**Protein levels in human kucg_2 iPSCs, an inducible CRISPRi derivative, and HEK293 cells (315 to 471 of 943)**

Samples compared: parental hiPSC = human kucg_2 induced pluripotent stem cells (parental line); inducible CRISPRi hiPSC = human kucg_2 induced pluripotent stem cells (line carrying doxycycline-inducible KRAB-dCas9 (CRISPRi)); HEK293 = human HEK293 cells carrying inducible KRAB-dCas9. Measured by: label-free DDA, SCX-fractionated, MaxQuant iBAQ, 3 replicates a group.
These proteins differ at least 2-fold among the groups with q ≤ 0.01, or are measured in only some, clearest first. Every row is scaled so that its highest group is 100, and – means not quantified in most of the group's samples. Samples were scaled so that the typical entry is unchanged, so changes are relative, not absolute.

TTC39C [Q8N584]: parental hiPSC = 76, inducible CRISPRi hiPSC = 100, HEK293 = 9; MTMR6 [Q9Y217]: parental hiPSC = 6, inducible CRISPRi hiPSC = 12, HEK293 = 100; HOOK3 [Q86VS8]: parental hiPSC = 11, inducible CRISPRi hiPSC = 24, HEK293 = 100; LASP1 [Q14847]: parental hiPSC = 100, inducible CRISPRi hiPSC = 80, HEK293 = 19; PLAA [Q9Y263]: parental hiPSC = 87, inducible CRISPRi hiPSC = 100, HEK293 = 15; PCCA [P05165]: parental hiPSC = 100, inducible CRISPRi hiPSC = 90, HEK293 = 12; OXNAD1 [Q96HP4]: parental hiPSC = 100, inducible CRISPRi hiPSC = 6, HEK293 = 36; TRIP13 [Q15645]: parental hiPSC = 13, inducible CRISPRi hiPSC = 20, HEK293 = 100; SLC4A7 [Q9Y6M7]: parental hiPSC = 74, inducible CRISPRi hiPSC = 100, HEK293 = 11; TPD52L1 [Q16890]: parental hiPSC = 10, inducible CRISPRi hiPSC = 34, HEK293 = 100; SYN1 [P17600]: parental hiPSC = 100, inducible CRISPRi hiPSC = 29, HEK293 = 5; NLGN4X [Q8N0W4]: parental hiPSC = 100, inducible CRISPRi hiPSC = 51, HEK293 = 8; ROR2 [Q01974]: parental hiPSC = 9, inducible CRISPRi hiPSC = 100, HEK293 = 7; PCK2 [Q16822]: parental hiPSC = 100, inducible CRISPRi hiPSC = 57, HEK293 = 18; ABHD17B [Q5VST6]: parental hiPSC = 62, inducible CRISPRi hiPSC = 100, HEK293 = 11; ACSS2 [Q9NR19]: parental hiPSC = 95, inducible CRISPRi hiPSC = 100, HEK293 = 10; PLS3 [P13797]: parental hiPSC = 25, inducible CRISPRi hiPSC = 19, HEK293 = 100; PHAF1 [Q9BSU1]: parental hiPSC = 10, inducible CRISPRi hiPSC = 5, HEK293 = 100.
PDRG1 [Q9NUG6]: parental hiPSC = 11, inducible CRISPRi hiPSC = 24, HEK293 = 100; RUNX1T1 [Q06455]: parental hiPSC = 93, inducible CRISPRi hiPSC = 100, HEK293 = 9; LPCAT1 [Q8NF37]: parental hiPSC = 84, inducible CRISPRi hiPSC = 100, HEK293 = 17; RAB5A [P20339]: parental hiPSC = 100, inducible CRISPRi hiPSC = 90, HEK293 = 15; CEMIP2 [Q9UHN6]: parental hiPSC = 78, inducible CRISPRi hiPSC = 100, HEK293 = 8; VIM [P08670]: parental hiPSC = 28, inducible CRISPRi hiPSC = 13, HEK293 = 100; FOXC1 [Q12948]: parental hiPSC = –, inducible CRISPRi hiPSC = 7, HEK293 = 100; STX3 [Q13277]: parental hiPSC = 65, inducible CRISPRi hiPSC = 100, HEK293 = 10; APP [P05067]: parental hiPSC = 77, inducible CRISPRi hiPSC = 100, HEK293 = 17; RAD23A [P54725]: parental hiPSC = 8, inducible CRISPRi hiPSC = 20, HEK293 = 100; DNAJB6 [O75190]: parental hiPSC = 83, inducible CRISPRi hiPSC = 100, HEK293 = 18; MAPK12 [P53778]: parental hiPSC = 14, inducible CRISPRi hiPSC = 7, HEK293 = 100; ANXA3 [P12429]: parental hiPSC = 100, inducible CRISPRi hiPSC = 77, HEK293 = 10; ADD2 [P35612]: parental hiPSC = 56, inducible CRISPRi hiPSC = 100, HEK293 = 12; FTH1 [P02794]: parental hiPSC = 100, inducible CRISPRi hiPSC = 73, HEK293 = 17; SALL1 [Q9NSC2]: parental hiPSC = 41, inducible CRISPRi hiPSC = 100, HEK293 = 7; SLC1A3 [P43003]: parental hiPSC = 10, inducible CRISPRi hiPSC = 100, HEK293 = 72; GPC6 [Q9Y625]: parental hiPSC = 100, inducible CRISPRi hiPSC = 97, HEK293 = 11.
CASP7 [P55210]: parental hiPSC = 14, inducible CRISPRi hiPSC = 7, HEK293 = 100; FKBP9 [O95302]: parental hiPSC = 9, inducible CRISPRi hiPSC = 7, HEK293 = 100; TNKS1BP1 [Q9C0C2]: parental hiPSC = 100, inducible CRISPRi hiPSC = 98, HEK293 = 18; FRAS1 [Q86XX4]: parental hiPSC = 100, inducible CRISPRi hiPSC = 65, HEK293 = 6; TPM4 [P67936]: parental hiPSC = 100, inducible CRISPRi hiPSC = 62, HEK293 = 18; RADIL [Q96JH8]: parental hiPSC = –, inducible CRISPRi hiPSC = 7, HEK293 = 100; BICD2 [Q8TD16]: parental hiPSC = 10, inducible CRISPRi hiPSC = 18, HEK293 = 100; PRKCD [Q05655]: parental hiPSC = 17, inducible CRISPRi hiPSC = 19, HEK293 = 100; MLLT11 [Q13015]: parental hiPSC = 75, inducible CRISPRi hiPSC = 100, HEK293 = 20; ERCC6L [Q2NKX8]: parental hiPSC = 100, inducible CRISPRi hiPSC = 68, HEK293 = 10; PTGR3 [Q8N4Q0]: parental hiPSC = 6, inducible CRISPRi hiPSC = 46, HEK293 = 100; RBM4B [Q9BQ04]: parental hiPSC = 7, inducible CRISPRi hiPSC = 35, HEK293 = 100; CNDP2 [Q96KP4]: parental hiPSC = 86, inducible CRISPRi hiPSC = 100, HEK293 = 21; MVD [P53602]: parental hiPSC = 100, inducible CRISPRi hiPSC = 86, HEK293 = 14; ABCB1 [P08183]: parental hiPSC = 10, inducible CRISPRi hiPSC = 13, HEK293 = 100; MAP2K6 [P52564]: parental hiPSC = 75, inducible CRISPRi hiPSC = 100, HEK293 = 15; RIOX2 [Q8IUF8]: parental hiPSC = 14, inducible CRISPRi hiPSC = 19, HEK293 = 100; RRM2B [Q7LG56]: parental hiPSC = 100, inducible CRISPRi hiPSC = 81, HEK293 = 17.
ABCB10 [Q9NRK6]: parental hiPSC = 10, inducible CRISPRi hiPSC = 12, HEK293 = 100; PSAP [P07602]: parental hiPSC = 100, inducible CRISPRi hiPSC = 71, HEK293 = 19; CAMKV [Q8NCB2]: parental hiPSC = 77, inducible CRISPRi hiPSC = 100, HEK293 = 7; CXADR [P78310]: parental hiPSC = 82, inducible CRISPRi hiPSC = 100, HEK293 = 16; PPP3CC [P48454]: parental hiPSC = 7, inducible CRISPRi hiPSC = 11, HEK293 = 100; EGLN1 [Q9GZT9]: parental hiPSC = 16, inducible CRISPRi hiPSC = 7, HEK293 = 100; MYO1D [O94832]: parental hiPSC = 12, inducible CRISPRi hiPSC = 37, HEK293 = 100; GOLM1 [Q8NBJ4]: parental hiPSC = 100, inducible CRISPRi hiPSC = 95, HEK293 = 15; BCS1L [Q9Y276]: parental hiPSC = 11, inducible CRISPRi hiPSC = 10, HEK293 = 100; IGF2BP3 [O00425]: parental hiPSC = 100, inducible CRISPRi hiPSC = 66, HEK293 = 20; NPC2 [P61916]: parental hiPSC = 100, inducible CRISPRi hiPSC = 69, HEK293 = 18; DHCR7 [Q9UBM7]: parental hiPSC = 100, inducible CRISPRi hiPSC = 96, HEK293 = 18; GPC3 [P51654]: parental hiPSC = 100, inducible CRISPRi hiPSC = 26, HEK293 = 7; RAB8B [Q92930]: parental hiPSC = 100, inducible CRISPRi hiPSC = 69, HEK293 = 17; RNF4 [P78317]: parental hiPSC = 100, inducible CRISPRi hiPSC = 56, HEK293 = 11; ERGIC3 [Q9Y282]: parental hiPSC = 10, inducible CRISPRi hiPSC = 25, HEK293 = 100; HIP1 [O00291]: parental hiPSC = 100, inducible CRISPRi hiPSC = 57, HEK293 = 14; CAVIN1 [Q6NZI2]: parental hiPSC = 100, inducible CRISPRi hiPSC = 76, HEK293 = 8.
SUN2 [Q9UH99]: parental hiPSC = 8, inducible CRISPRi hiPSC = 14, HEK293 = 100; SMARCA1 [P28370]: parental hiPSC = 100, inducible CRISPRi hiPSC = 68, HEK293 = 14; MSN [P26038]: parental hiPSC = 100, inducible CRISPRi hiPSC = 43, HEK293 = 18; UCHL5 [Q9Y5K5]: parental hiPSC = 21, inducible CRISPRi hiPSC = 23, HEK293 = 100; GCA [P28676]: parental hiPSC = 100, inducible CRISPRi hiPSC = 100, HEK293 = 19; AACS [Q86V21]: parental hiPSC = 76, inducible CRISPRi hiPSC = 100, HEK293 = 18; CD55 [P08174]: parental hiPSC = 15, inducible CRISPRi hiPSC = 11, HEK293 = 100; PTPN12 [Q05209]: parental hiPSC = 87, inducible CRISPRi hiPSC = 100, HEK293 = 16; CLIC4 [Q9Y696]: parental hiPSC = 96, inducible CRISPRi hiPSC = 100, HEK293 = 24; HDAC1 [Q13547]: parental hiPSC = 17, inducible CRISPRi hiPSC = 29, HEK293 = 100; SLC39A10 [Q9ULF5]: parental hiPSC = 73, inducible CRISPRi hiPSC = 100, HEK293 = 16; OXCT1 [P55809]: parental hiPSC = 100, inducible CRISPRi hiPSC = 90, HEK293 = 19; PDIA4 [P13667]: parental hiPSC = 84, inducible CRISPRi hiPSC = 100, HEK293 = 25; SP8 [Q8IXZ3]: parental hiPSC = 8, inducible CRISPRi hiPSC = 100, HEK293 = 16; PIN4 [Q9Y237]: parental hiPSC = 41, inducible CRISPRi hiPSC = 23, HEK293 = 100; GSTM2 [P28161]: parental hiPSC = 27, inducible CRISPRi hiPSC = 8, HEK293 = 100; SATB2 [Q9UPW6]: parental hiPSC = 9, inducible CRISPRi hiPSC = 100, HEK293 = 24; ACAD8 [Q9UKU7]: parental hiPSC = 100, inducible CRISPRi hiPSC = 97, HEK293 = 15.
VASP [P50552]: parental hiPSC = 89, inducible CRISPRi hiPSC = 100, HEK293 = 19; NCR3LG1 [Q68D85]: parental hiPSC = 9, inducible CRISPRi hiPSC = –, HEK293 = 100; VPS36 [Q86VN1]: parental hiPSC = 23, inducible CRISPRi hiPSC = 13, HEK293 = 100; LLGL2 [Q6P1M3]: parental hiPSC = 79, inducible CRISPRi hiPSC = 100, HEK293 = 9; CDKN2AIPNL [Q96HQ2]: parental hiPSC = 64, inducible CRISPRi hiPSC = 100, HEK293 = 8; GPM6B [Q13491]: parental hiPSC = 90, inducible CRISPRi hiPSC = 100, HEK293 = 10; CHCHD2/CHCHD2P9 [Q9Y6H1]: parental hiPSC = 18, inducible CRISPRi hiPSC = –, HEK293 = 100; TJP1 [Q07157]: parental hiPSC = 76, inducible CRISPRi hiPSC = 100, HEK293 = 18; COMMD2 [Q86X83]: parental hiPSC = 8, inducible CRISPRi hiPSC = 8, HEK293 = 100; CFL2 [Q9Y281]: parental hiPSC = 18, inducible CRISPRi hiPSC = 23, HEK293 = 100; DPH1 [Q9BZG8]: parental hiPSC = 16, inducible CRISPRi hiPSC = 32, HEK293 = 100; SOD2 [P04179]: parental hiPSC = 24, inducible CRISPRi hiPSC = 31, HEK293 = 100; TMEM97 [Q5BJF2]: parental hiPSC = 100, inducible CRISPRi hiPSC = 33, HEK293 = 15; IVNS1ABP [Q9Y6Y0]: parental hiPSC = 100, inducible CRISPRi hiPSC = 94, HEK293 = 12; MYD88 [Q99836]: parental hiPSC = 88, inducible CRISPRi hiPSC = 100, HEK293 = 12; GPRC5B [Q9NZH0]: parental hiPSC = 12, inducible CRISPRi hiPSC = 100, HEK293 = –; SETD7 [Q8WTS6]: parental hiPSC = 9, inducible CRISPRi hiPSC = 24, HEK293 = 100; UBAP2 [Q5T6F2]: parental hiPSC = 100, inducible CRISPRi hiPSC = 70, HEK293 = 18.
PI4KA [P42356]: parental hiPSC = 11, inducible CRISPRi hiPSC = 23, HEK293 = 100; CELF2 [O95319]: parental hiPSC = 100, inducible CRISPRi hiPSC = 93, HEK293 = 12; NOCT [Q9UK39]: parental hiPSC = 100, inducible CRISPRi hiPSC = 97, HEK293 = 10; MIEN1 [Q9BRT3]: parental hiPSC = 13, inducible CRISPRi hiPSC = 34, HEK293 = 100; HELZ [P42694]: parental hiPSC = 13, inducible CRISPRi hiPSC = 22, HEK293 = 100; DCP1A [Q9NPI6]: parental hiPSC = 12, inducible CRISPRi hiPSC = 21, HEK293 = 100; FECH [P22830]: parental hiPSC = 29, inducible CRISPRi hiPSC = 12, HEK293 = 100; PLCB3 [Q01970]: parental hiPSC = 93, inducible CRISPRi hiPSC = 100, HEK293 = 24; ACADS [P16219]: parental hiPSC = 11, inducible CRISPRi hiPSC = 52, HEK293 = 100; ZYG11B [Q9C0D3]: parental hiPSC = 11, inducible CRISPRi hiPSC = 12, HEK293 = 100; H1-0 [P07305]: parental hiPSC = 99, inducible CRISPRi hiPSC = 100, HEK293 = 21; COQ8A [Q8NI60]: parental hiPSC = 14, inducible CRISPRi hiPSC = 22, HEK293 = 100; IRF3 [Q14653]: parental hiPSC = 100, inducible CRISPRi hiPSC = 74, HEK293 = 13; PKP2 [Q99959]: parental hiPSC = 90, inducible CRISPRi hiPSC = 100, HEK293 = 10; ANXA1 [P04083]: parental hiPSC = 14, inducible CRISPRi hiPSC = 17, HEK293 = 100; C1orf52 [Q8N6N3]: parental hiPSC = 16, inducible CRISPRi hiPSC = 25, HEK293 = 100; GM2A [P17900]: parental hiPSC = 100, inducible CRISPRi hiPSC = 66, HEK293 = 10; MAN2A1 [Q16706]: parental hiPSC = 91, inducible CRISPRi hiPSC = 100, HEK293 = 19.
ACOT1/ACOT2 [Q86TX2]: parental hiPSC = 33, inducible CRISPRi hiPSC = 13, HEK293 = 100; PDPR [Q8NCN5]: parental hiPSC = 100, inducible CRISPRi hiPSC = 75, HEK293 = 16; GLUL [P15104]: parental hiPSC = 37, inducible CRISPRi hiPSC = 14, HEK293 = 100; IMPA2 [O14732]: parental hiPSC = 85, inducible CRISPRi hiPSC = 100, HEK293 = 10; ATPAF1 [Q5TC12]: parental hiPSC = 17, inducible CRISPRi hiPSC = 20, HEK293 = 100; TUSC1 [Q2TAM9]: parental hiPSC = –, inducible CRISPRi hiPSC = 9, HEK293 = 100; LIMD2 [Q9BT23]: parental hiPSC = 100, inducible CRISPRi hiPSC = 76, HEK293 = 14; GNG2 [P59768]: parental hiPSC = 100, inducible CRISPRi hiPSC = 67, HEK293 = 9; BASP1 [P80723]: parental hiPSC = 85, inducible CRISPRi hiPSC = 100, HEK293 = 9; HMGCR [P04035]: parental hiPSC = 100, inducible CRISPRi hiPSC = 68, HEK293 = 12; FBXO3 [Q9UK99]: parental hiPSC = 11, inducible CRISPRi hiPSC = 15, HEK293 = 100; WDR11 [Q9BZH6]: parental hiPSC = 14, inducible CRISPRi hiPSC = 26, HEK293 = 100; ME1 [P48163]: parental hiPSC = 19, inducible CRISPRi hiPSC = 13, HEK293 = 100; PIR [O00625]: parental hiPSC = 84, inducible CRISPRi hiPSC = 100, HEK293 = 17; GSKIP [Q9P0R6]: parental hiPSC = 99, inducible CRISPRi hiPSC = 100, HEK293 = 19; POFUT1 [Q9H488]: parental hiPSC = 17, inducible CRISPRi hiPSC = 44, HEK293 = 100; ANXA4 [P09525]: parental hiPSC = 90, inducible CRISPRi hiPSC = 17, HEK293 = 100; ZMYM2 [Q9UBW7]: parental hiPSC = 100, inducible CRISPRi hiPSC = 87, HEK293 = 22.
VRK3 [Q8IV63]: parental hiPSC = 26, inducible CRISPRi hiPSC = 11, HEK293 = 100; SMS [P52788]: parental hiPSC = 100, inducible CRISPRi hiPSC = 96, HEK293 = 25; RHPN2/RHPN2P1 [Q8IUC4]: parental hiPSC = 81, inducible CRISPRi hiPSC = 100, HEK293 = 11; OCRL [Q01968]: parental hiPSC = 19, inducible CRISPRi hiPSC = 15, HEK293 = 100; ZMYND8 [Q9ULU4]: parental hiPSC = 100, inducible CRISPRi hiPSC = 71, HEK293 = 19; AHNAK [Q09666]: parental hiPSC = 13, inducible CRISPRi hiPSC = 29, HEK293 = 100; ARL2BP [Q9Y2Y0]: parental hiPSC = 17, inducible CRISPRi hiPSC = 11, HEK293 = 100; HEBP1 [Q9NRV9]: parental hiPSC = 100, inducible CRISPRi hiPSC = 65, HEK293 = 16; UHRF1 [Q96T88]: parental hiPSC = 25, inducible CRISPRi hiPSC = 21, HEK293 = 100; FAAH [O00519]: parental hiPSC = 13, inducible CRISPRi hiPSC = 100, HEK293 = –; P3H2 [Q8IVL5]: parental hiPSC = 96, inducible CRISPRi hiPSC = 100, HEK293 = 13; ATP1B1 [P05026]: parental hiPSC = 100, inducible CRISPRi hiPSC = 93, HEK293 = 18; GSN [P06396]: parental hiPSC = 100, inducible CRISPRi hiPSC = 73, HEK293 = 21.